== Protein levels in cerebral cortex and spinal cord of wild-type and Tau P301L transgenic cynomolgus monkeys (rows 1–152 of 611) ==

Cerebral cortex and spinal cord were taken from wild-type cynomolgus monkeys and from monkeys carrying a tau transgene with the P301L mutation, and their proteins were measured by label-free mass spectrometry. P301L is a frontotemporal dementia mutation that makes tau more prone to aggregate, and transgenic animals carrying it are used to model tauopathy.

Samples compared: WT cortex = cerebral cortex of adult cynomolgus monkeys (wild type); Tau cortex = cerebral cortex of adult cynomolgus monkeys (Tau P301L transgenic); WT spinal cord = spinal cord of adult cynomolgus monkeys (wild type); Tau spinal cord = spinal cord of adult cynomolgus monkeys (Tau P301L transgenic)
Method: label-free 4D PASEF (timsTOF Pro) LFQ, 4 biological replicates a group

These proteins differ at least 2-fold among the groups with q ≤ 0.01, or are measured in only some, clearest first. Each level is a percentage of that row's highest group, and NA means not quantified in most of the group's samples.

Peripherin (PRPH) | WT cortex = <1, Tau cortex = <1, WT spinal cord = 100, Tau spinal cord = 64
Advillin (AVIL) | WT cortex = <1, Tau cortex = <1, WT spinal cord = 96, Tau spinal cord = 100
Sushi domain containing 2 (SUSD2) | WT cortex = <1, Tau cortex = <1, WT spinal cord = 95, Tau spinal cord = 100
Rap guanine nucleotide exchange factor 2 (RAPGEF2) | WT cortex = 79, Tau cortex = 100, WT spinal cord = <1, Tau spinal cord = 4
Ras-specific guanine nucleotide-releasing factor 2 (EGM_15200) | WT cortex = 69, Tau cortex = 100, WT spinal cord = <1, Tau spinal cord = <1
Major facilitator superfamily (MFS) profile domain-containing protein (EGM_09974) | WT cortex = 50, Tau cortex = 100, WT spinal cord = <1, Tau spinal cord = <1
Phosphodiesterase (PDE2A) | WT cortex = 98, Tau cortex = 100, WT spinal cord = 2, Tau spinal cord = 2
Myelin P2 protein (PMP2) | WT cortex = <1, Tau cortex = <1, WT spinal cord = 100, Tau spinal cord = 26
Arf-GAP with GTPase, ANK repeat and PH domain-containing protein 2 (EGM_03428) | WT cortex = 62, Tau cortex = 100, WT spinal cord = 3, Tau spinal cord = <1
Synaptopodin (SYNPO) | WT cortex = 89, Tau cortex = 100, WT spinal cord = <1, Tau spinal cord = <1
Syntaxin 1A (STX1A) | WT cortex = 81, Tau cortex = 100, WT spinal cord = 3, Tau spinal cord = 3
DLG associated protein 3 (DLGAP3) | WT cortex = 51, Tau cortex = 100, WT spinal cord = 1, Tau spinal cord = <1
A kinase-anchoring proteins AKAP-5 and AKAP-12 calmodulin (CaM)-binding domain-containing protein (EGM_16725) | WT cortex = 74, Tau cortex = 100, WT spinal cord = 2, Tau spinal cord = 2
Annexin (ANXA2) | WT cortex = 5, Tau cortex = 3, WT spinal cord = 85, Tau spinal cord = 100
Phospholipid phosphatase related 4 (PLPPR4) | WT cortex = 100, Tau cortex = 98, WT spinal cord = <1, Tau spinal cord = 7
Guanine deaminase (EGM_07079) | WT cortex = 83, Tau cortex = 100, WT spinal cord = 3, Tau spinal cord = 4
DLG associated protein 1 (DLGAP1) | WT cortex = 88, Tau cortex = 100, WT spinal cord = 4, Tau spinal cord = 1
Growth arrest-specific protein 2 (EGM_05781) | WT cortex = <1, Tau cortex = 5, WT spinal cord = 100, Tau spinal cord = 19
receptor protein-tyrosine kinase (EPHA4) | WT cortex = 81, Tau cortex = 100, WT spinal cord = 2, Tau spinal cord = 2
Heat shock protein beta-8 (HSPB8) | WT cortex = 2, Tau cortex = <1, WT spinal cord = 100, Tau spinal cord = 33
Heat shock protein beta-6 (A0A8J8YDL6) | WT cortex = 3, Tau cortex = 4, WT spinal cord = 100, Tau spinal cord = 73
Leucine-rich repeat and immunoglobulin-like domain-containing nogo receptor-interacting protein 1 (LINGO1) | WT cortex = 89, Tau cortex = 100, WT spinal cord = 2, Tau spinal cord = 2
Calcium/calmodulin dependent protein kinase kinase 2 (CAMKK2) | WT cortex = 100, Tau cortex = 93, WT spinal cord = 9, Tau spinal cord = 4
Galectin (PDXP) | WT cortex = 5, Tau cortex = 3, WT spinal cord = 98, Tau spinal cord = 100
sphingomyelin phosphodiesterase (EGM_11878) | WT cortex = 49, Tau cortex = 100, WT spinal cord = 2, Tau spinal cord = 1
BTB/POZ domain-containing protein (EGM_00842) | WT cortex = 100, Tau cortex = 70, WT spinal cord = 2, Tau spinal cord = 3
Copine 5 (CPNE5) | WT cortex = 100, Tau cortex = 81, WT spinal cord = 3, Tau spinal cord = 8
Calcitonin gene-related peptide type 1 receptor (EGM_04135) | WT cortex = 2, Tau cortex = <1, WT spinal cord = 100, Tau spinal cord = 69
calcium/calmodulin-dependent protein kinase (CAMK2A) | WT cortex = 100, Tau cortex = 84, WT spinal cord = 2, Tau spinal cord = 7
SH3 and multiple ankyrin repeat domains 2 (SHANK2) | WT cortex = 100, Tau cortex = 94, WT spinal cord = 2, Tau spinal cord = 1
Myocardin related transcription factor B (MRTFB) | WT cortex = 82, Tau cortex = 100, WT spinal cord = 4, Tau spinal cord = 3
IQ motif and Sec7 domain ArfGEF 2 (IQSEC2) | WT cortex = 74, Tau cortex = 100, WT spinal cord = 2, Tau spinal cord = 2
Disks large-associated protein 2 (EGM_17040) | WT cortex = 95, Tau cortex = 100, WT spinal cord = 1, Tau spinal cord = 2
Phosphatase and actin regulator (PHACTR1) | WT cortex = 100, Tau cortex = 96, WT spinal cord = 4, Tau spinal cord = 3
CACN subunit beta associated regulatory protein (CBARP) | WT cortex = 62, Tau cortex = 100, WT spinal cord = 4, Tau spinal cord = 13
Chloride intracellular channel protein (EGM_20141) | WT cortex = 5, Tau cortex = 3, WT spinal cord = 100, Tau spinal cord = 62
Voltage-dependent R-type calcium channel subunit alpha (CACNA1E) | WT cortex = 68, Tau cortex = 100, WT spinal cord = 2, Tau spinal cord = 3
Ig-like domain-containing protein (EGM_00273) | WT cortex = 80, Tau cortex = 100, WT spinal cord = 4, Tau spinal cord = 2
Solute carrier family 8 member A2 (SLC8A2) | WT cortex = 70, Tau cortex = 100, WT spinal cord = 8, Tau spinal cord = 5
Testis cDNA clone: QtsA-11811, similar to human calcium/calmodulin-dependent protein kinase IV (CAMK4),mRNA, RefSeq: NM_001744.3 (A0A7N9D3F8) | WT cortex = 100, Tau cortex = 78, WT spinal cord = 3, Tau spinal cord = 7
Inositol 1,4,5-trisphosphate receptor (ITPR1) | WT cortex = 87, Tau cortex = 100, WT spinal cord = 8, Tau spinal cord = 16
Unc-13 homolog A (UNC13A) | WT cortex = 64, Tau cortex = 100, WT spinal cord = 3, Tau spinal cord = 3
LIM and senescent cell antigen-like-containing domain protein (LIMS2) | WT cortex = <1, Tau cortex = <1, WT spinal cord = NA, Tau spinal cord = 100
Zinc finger piccolo-type domain-containing protein (EGM_20502) | WT cortex = 78, Tau cortex = 100, WT spinal cord = 5, Tau spinal cord = 3
Nectin cell adhesion molecule 1 (NECTIN1) | WT cortex = 37, Tau cortex = 100, WT spinal cord = 2, Tau spinal cord = 2
Synaptic Ras GTPase activating protein 1 (SYNGAP1) | WT cortex = 75, Tau cortex = 100, WT spinal cord = 5, Tau spinal cord = 5
Reticulon 4 receptor like 2 (RTN4RL2) | WT cortex = 9, Tau cortex = 9, WT spinal cord = 100, Tau spinal cord = 3
DUF4592 domain-containing protein (EGM_05045) | WT cortex = 77, Tau cortex = 100, WT spinal cord = 1, Tau spinal cord = 5
Solute carrier family 2 member 13 (SLC2A13) | WT cortex = 69, Tau cortex = 100, WT spinal cord = 6, Tau spinal cord = 3
Transporter (SLC6A17) | WT cortex = 66, Tau cortex = 100, WT spinal cord = 3, Tau spinal cord = 4
cathepsin X (CTSZ) | WT cortex = 5, Tau cortex = 4, WT spinal cord = 67, Tau spinal cord = 100
Glutamate receptor (GRIN2B) | WT cortex = 82, Tau cortex = 100, WT spinal cord = 4, Tau spinal cord = 1
Kinase (ITPKA) | WT cortex = 44, Tau cortex = 100, WT spinal cord = 4, Tau spinal cord = 4
Piccolo presynaptic cytomatrix protein (PCLO) | WT cortex = 86, Tau cortex = 100, WT spinal cord = 3, Tau spinal cord = 5
Wiskott-Aldrich syndrome protein family member (WASF1) | WT cortex = 89, Tau cortex = 100, WT spinal cord = 11, Tau spinal cord = 8
Brain protein CG-6 (EGM_06751) | WT cortex = 48, Tau cortex = 100, WT spinal cord = 3, Tau spinal cord = 5
Glial fibrillary acidic protein (GFAP) | WT cortex = 5, Tau cortex = 4, WT spinal cord = 100, Tau spinal cord = 40
Brain-specific angiogenesis inhibitor 1-associated protein 2 (BAIAP2) | WT cortex = 100, Tau cortex = 95, WT spinal cord = 7, Tau spinal cord = 7
BAG cochaperone 3 (BAG3) | WT cortex = 3, Tau cortex = 2, WT spinal cord = 100, Tau spinal cord = 30
Synaptotagmin 7 (SYT7) | WT cortex = 65, Tau cortex = 100, WT spinal cord = 5, Tau spinal cord = 17
Neurofilament heavy chain (NEFH) | WT cortex = 5, Tau cortex = 2, WT spinal cord = 100, Tau spinal cord = 48
Annexin (ANXA1) | WT cortex = 9, Tau cortex = 5, WT spinal cord = 100, Tau spinal cord = 97
Homer scaffold protein 1 (HOMER1) | WT cortex = 84, Tau cortex = 100, WT spinal cord = 5, Tau spinal cord = 5
Sodium voltage-gated channel beta subunit 2 (SCN2B) | WT cortex = 100, Tau cortex = 65, WT spinal cord = 5, Tau spinal cord = 2
Suppressor of cancer cell invasion (SCAI) | WT cortex = 90, Tau cortex = 100, WT spinal cord = 3, Tau spinal cord = 10
SCP domain-containing protein (EGM_13548) | WT cortex = 3, Tau cortex = 3, WT spinal cord = 96, Tau spinal cord = 100
Phosphoinositide phospholipase C (PLCL2) | WT cortex = 69, Tau cortex = 100, WT spinal cord = 6, Tau spinal cord = 6
Neuronal guanine nucleotide exchange factor (NGEF) | WT cortex = 57, Tau cortex = 100, WT spinal cord = 13, Tau spinal cord = 3
Synemin (SYNM) | WT cortex = 9, Tau cortex = 2, WT spinal cord = 85, Tau spinal cord = 100
Anion exchange protein (SLC4A10) | WT cortex = 68, Tau cortex = 100, WT spinal cord = 3, Tau spinal cord = 3
Olfactomedin 1 (OLFM1) | WT cortex = 70, Tau cortex = 100, WT spinal cord = 6, Tau spinal cord = 3
dimethylargininase (DDAH2) | WT cortex = 8, Tau cortex = 15, WT spinal cord = 100, Tau spinal cord = 74
Pleckstrin and Sec7 domain containing 3 (PSD3) | WT cortex = 98, Tau cortex = 100, WT spinal cord = 10, Tau spinal cord = 10
Hippocalcin like 4 (HPCAL4) | WT cortex = 69, Tau cortex = 100, WT spinal cord = 6, Tau spinal cord = 5
Chondroitin sulfate proteoglycan 5 (CSPG5) | WT cortex = 100, Tau cortex = 72, WT spinal cord = 7, Tau spinal cord = 4
Methanethiol oxidase (SELENBP1) | WT cortex = 14, Tau cortex = 11, WT spinal cord = 100, Tau spinal cord = 65
Glutamate receptor 1 (GRIA1) | WT cortex = 56, Tau cortex = 100, WT spinal cord = 2, Tau spinal cord = 8
Calcium dependent secretion activator 2 (CADPS2) | WT cortex = 52, Tau cortex = 100, WT spinal cord = 4, Tau spinal cord = 7
UDP-N-acetylhexosamine pyrophosphorylase-like protein 1 (EGM_06477) | WT cortex = 6, Tau cortex = 4, WT spinal cord = 100, Tau spinal cord = 40
Regulating synaptic membrane exocytosis 1 (RIMS1) | WT cortex = 63, Tau cortex = 100, WT spinal cord = 4, Tau spinal cord = 4
Signal induced proliferation associated 1 like 1 (SIPA1L1) | WT cortex = 76, Tau cortex = 100, WT spinal cord = 5, Tau spinal cord = 5
Glutamate receptor 2 (GRIA2) | WT cortex = 68, Tau cortex = 100, WT spinal cord = 5, Tau spinal cord = 7
Transgelin (TAGLN2) | WT cortex = 8, Tau cortex = 23, WT spinal cord = 100, Tau spinal cord = 74
Non-specific serine/threonine protein kinase (EGM_14935) | WT cortex = 79, Tau cortex = 100, WT spinal cord = 9, Tau spinal cord = 13
Potassium voltage-gated channel subfamily D member 3 (KCND3) | WT cortex = 33, Tau cortex = 100, WT spinal cord = 3, Tau spinal cord = 3
Macaca fascicularis brain cDNA clone: QmoA-10580, similar to human neuritin 1 (NRN1), mRNA, RefSeq: NM_016588.2 (NRN1) | WT cortex = 56, Tau cortex = 100, WT spinal cord = 8, Tau spinal cord = 11
Glycerol-3-phosphate dehydrogenase (GPD1) | WT cortex = 8, Tau cortex = 7, WT spinal cord = 100, Tau spinal cord = 83
Apolipoprotein B mRNA editing enzyme catalytic subunit 2 (APOBEC2) | WT cortex = 3, Tau cortex = 8, WT spinal cord = 99, Tau spinal cord = 100
Sodium channel protein (SCN2A) | WT cortex = 74, Tau cortex = 100, WT spinal cord = 7, Tau spinal cord = 15
Ras protein specific guanine nucleotide releasing factor 1 (RASGRF1) | WT cortex = 79, Tau cortex = 100, WT spinal cord = 8, Tau spinal cord = 17
RAMP1 protein (EGM_04449) | WT cortex = 2, Tau cortex = 2, WT spinal cord = 82, Tau spinal cord = 100
N-terminal EF-hand calcium binding protein 2 (NECAB2) | WT cortex = 31, Tau cortex = 100, WT spinal cord = 5, Tau spinal cord = 3
Serine/threonine kinase 32C (STK32C) | WT cortex = 91, Tau cortex = 100, WT spinal cord = 7, Tau spinal cord = 11
Synaptotagmin (EGM_03527) | WT cortex = 94, Tau cortex = 100, WT spinal cord = 9, Tau spinal cord = 12
Glutamate receptor (GRIN1) | WT cortex = 64, Tau cortex = 100, WT spinal cord = 4, Tau spinal cord = 8
Uncharacterized protein (EGM_02853) | WT cortex = 66, Tau cortex = 100, WT spinal cord = 18, Tau spinal cord = 3
EMAP like 3 (EML3) | WT cortex = 2, Tau cortex = 10, WT spinal cord = 100, Tau spinal cord = 28
Connector enhancer of kinase suppressor of Ras 2 (CNKSR2) | WT cortex = 100, Tau cortex = 100, WT spinal cord = 6, Tau spinal cord = 9
Integrin beta (ITGB4) | WT cortex = 8, Tau cortex = 10, WT spinal cord = 69, Tau spinal cord = 100
Fumarylacetoacetase (EGM_16208) | WT cortex = 18, Tau cortex = 3, WT spinal cord = 100, Tau spinal cord = 57
EF-hand domain-containing protein (EGM_06589) | WT cortex = 15, Tau cortex = 6, WT spinal cord = 100, Tau spinal cord = 58
Calpain-2 catalytic subunit (CAPN2) | WT cortex = 16, Tau cortex = 12, WT spinal cord = 100, Tau spinal cord = 76
ELKS/RAB6-interacting/CAST family member 2 (ERC2) | WT cortex = 41, Tau cortex = 100, WT spinal cord = 4, Tau spinal cord = 6
Sema domain-containing protein (EGM_10448) | WT cortex = 72, Tau cortex = 100, WT spinal cord = 16, Tau spinal cord = 11
Calcium-activated potassium channel subunit alpha-1 (KCNMA1) | WT cortex = 100, Tau cortex = 98, WT spinal cord = 3, Tau spinal cord = 8
Glutamate receptor 3 (GRIA3) | WT cortex = 88, Tau cortex = 100, WT spinal cord = 4, Tau spinal cord = 4
Brain-specific antigen PCP-4 (EGM_12163) | WT cortex = 23, Tau cortex = 100, WT spinal cord = 2, Tau spinal cord = NA
Rho guanine nucleotide exchange factor 2 (ARHGEF2) | WT cortex = 64, Tau cortex = 100, WT spinal cord = 21, Tau spinal cord = 10
Protein 4.1 (EGM_20170) | WT cortex = 5, Tau cortex = 15, WT spinal cord = 100, Tau spinal cord = 36
Lymphocyte cytosolic protein 1 (LCP1) | WT cortex = 9, Tau cortex = 9, WT spinal cord = 100, Tau spinal cord = 69
Capping actin protein, gelsolin like (CAPG) | WT cortex = 7, Tau cortex = 8, WT spinal cord = 98, Tau spinal cord = 100
Rap guanine nucleotide exchange factor 4 (EGM_04064) | WT cortex = 100, Tau cortex = 86, WT spinal cord = 25, Tau spinal cord = 8
KN motif and ankyrin repeat domains 4 (KANK4) | WT cortex = 5, Tau cortex = 3, WT spinal cord = 24, Tau spinal cord = 100
SPARC (SPARC) | WT cortex = 7, Tau cortex = 11, WT spinal cord = 64, Tau spinal cord = 100
Endothelin converting enzyme 2 (ECE2) | WT cortex = 6, Tau cortex = 6, WT spinal cord = 100, Tau spinal cord = 58
Secretagogin (SCGN) | WT cortex = 4, Tau cortex = 4, WT spinal cord = 11, Tau spinal cord = 100
Disks large-like protein 3 (EGM_18875) | WT cortex = 85, Tau cortex = 100, WT spinal cord = 14, Tau spinal cord = 11
Carbonic anhydrase (EGM_07804) | WT cortex = 53, Tau cortex = 100, WT spinal cord = 9, Tau spinal cord = 4
TIAM Rac1 associated GEF 2 (TIAM2) | WT cortex = 79, Tau cortex = 100, WT spinal cord = 12, Tau spinal cord = 3
Filamin C (FLNC) | WT cortex = 6, Tau cortex = 6, WT spinal cord = 100, Tau spinal cord = 75
Membrane-associated phosphatidylinositol transfer protein 3 (KIAA0753) | WT cortex = 100, Tau cortex = 92, WT spinal cord = 4, Tau spinal cord = 42
Contactin 3 (CNTN3) | WT cortex = 27, Tau cortex = 100, WT spinal cord = NA, Tau spinal cord = 2
Sorting nexin-7 (SNX7) | WT cortex = 99, Tau cortex = 100, WT spinal cord = NA, Tau spinal cord = 4
CaM kinase like vesicle associated (CAMKV) | WT cortex = 74, Tau cortex = 100, WT spinal cord = 10, Tau spinal cord = 10
Rho GTPase activating protein 17 (ARHGAP17) | WT cortex = 6, Tau cortex = 14, WT spinal cord = 64, Tau spinal cord = 100
Very long chain fatty acid elongase 5 (ELOVL5) | WT cortex = 9, Tau cortex = 4, WT spinal cord = 100, Tau spinal cord = 36
Dual specificity phosphatase 15 (DUSP15) | WT cortex = 7, Tau cortex = 5, WT spinal cord = 100, Tau spinal cord = 78
N-acetylaspartylglutamate synthase (EGM_00554) | WT cortex = 7, Tau cortex = 6, WT spinal cord = 100, Tau spinal cord = 65
Nicotinate-nucleotide pyrophosphorylase [carboxylating] (EGM_11639) | WT cortex = 7, Tau cortex = 8, WT spinal cord = 50, Tau spinal cord = 100
DLG associated protein 4 (DLGAP4) | WT cortex = 87, Tau cortex = 100, WT spinal cord = 19, Tau spinal cord = 7
Annexin A5 (ANXA5) | WT cortex = 22, Tau cortex = 12, WT spinal cord = 100, Tau spinal cord = 65
Metabotropic glutamate receptor 3 (GRM3) | WT cortex = 88, Tau cortex = 100, WT spinal cord = 15, Tau spinal cord = 8
Sorbitol dehydrogenase (SORD) | WT cortex = 11, Tau cortex = 13, WT spinal cord = 100, Tau spinal cord = 81
Leukocyte surface antigen CD47 (EGM_10320) | WT cortex = 100, Tau cortex = 87, WT spinal cord = 40, Tau spinal cord = 5
1-phosphatidylinositol 4,5-bisphosphate phosphodiesterase (PLCB1) | WT cortex = 95, Tau cortex = 100, WT spinal cord = 14, Tau spinal cord = 14
Gamma-aminobutyric acid receptor subunit alpha-1 (GABRA1) | WT cortex = 100, Tau cortex = 64, WT spinal cord = 8, Tau spinal cord = 3
Family with sequence similarity 171 member B (FAM171B) | WT cortex = 62, Tau cortex = 100, WT spinal cord = 12, Tau spinal cord = 9
CMP/dCMP-type deaminase domain-containing protein (EGM_14840) | WT cortex = 8, Tau cortex = 7, WT spinal cord = 100, Tau spinal cord = 50
Aspartyl/asparaginy/proline hydroxylase domain-containing protein (EGM_02534) | WT cortex = 83, Tau cortex = 100, WT spinal cord = 8, Tau spinal cord = 13
non-specific serine/threonine protein kinase (EGM_10425) | WT cortex = 69, Tau cortex = 100, WT spinal cord = 11, Tau spinal cord = 4
Syntaxin 2 (STX2) | WT cortex = 18, Tau cortex = 5, WT spinal cord = 100, Tau spinal cord = 46
Ankyrin repeat and sterile alpha motif domain containing 1B (A0A2K5V4Z7) | WT cortex = 68, Tau cortex = 100, WT spinal cord = 9, Tau spinal cord = 5
LIM and cysteine rich domains 1 (LMCD1) | WT cortex = 6, Tau cortex = 6, WT spinal cord = 100, Tau spinal cord = 73
Protein phosphatase 1 regulatory subunit 9A (PPP1R9A) | WT cortex = 95, Tau cortex = 100, WT spinal cord = 6, Tau spinal cord = 10
nucleoside-diphosphate kinase (AK5) | WT cortex = 94, Tau cortex = 100, WT spinal cord = 27, Tau spinal cord = 11
Sorbin and SH3 domain-containing protein 2 (EGM_14871) | WT cortex = 61, Tau cortex = 100, WT spinal cord = 5, Tau spinal cord = 20
Dihydropyrimidinase like 4 (DPYSL4) | WT cortex = NA, Tau cortex = 100, WT spinal cord = 3, Tau spinal cord = 22
RCR-type E3 ubiquitin transferase (MYCBP2) | WT cortex = 90, Tau cortex = 100, WT spinal cord = 7, Tau spinal cord = 23
Rho GTPase-activating protein 26 (ARHGAP26) | WT cortex = 100, Tau cortex = 88, WT spinal cord = 11, Tau spinal cord = 18
Ryanodine receptor 2 (RYR2) | WT cortex = 78, Tau cortex = 100, WT spinal cord = 12, Tau spinal cord = 15
Rho-related GTP-binding protein RhoC (A0A2K5WAU8) | WT cortex = 6, Tau cortex = 4, WT spinal cord = 100, Tau spinal cord = 87
KN motif and ankyrin repeat domains 1 (KANK1) | WT cortex = 14, Tau cortex = 8, WT spinal cord = 35, Tau spinal cord = 100

Cortex-peaking rows are dominated by postsynaptic and synaptic proteins such as CaMKII alpha, syntaxin 1A, SHANK2, DLG-associated proteins and synaptopodin, which fits forebrain grey matter. Spinal cord rows include peripherin, advillin and myelin P2 protein, proteins typical of peripheral and sensory neurons and peripheral myelin, so attached nerve roots or ganglia may have contributed. Myelin P2 protein and peripherin are lower in Tau than in wild-type spinal cord, so some genotype differences may partly reflect dissection rather than tau pathology.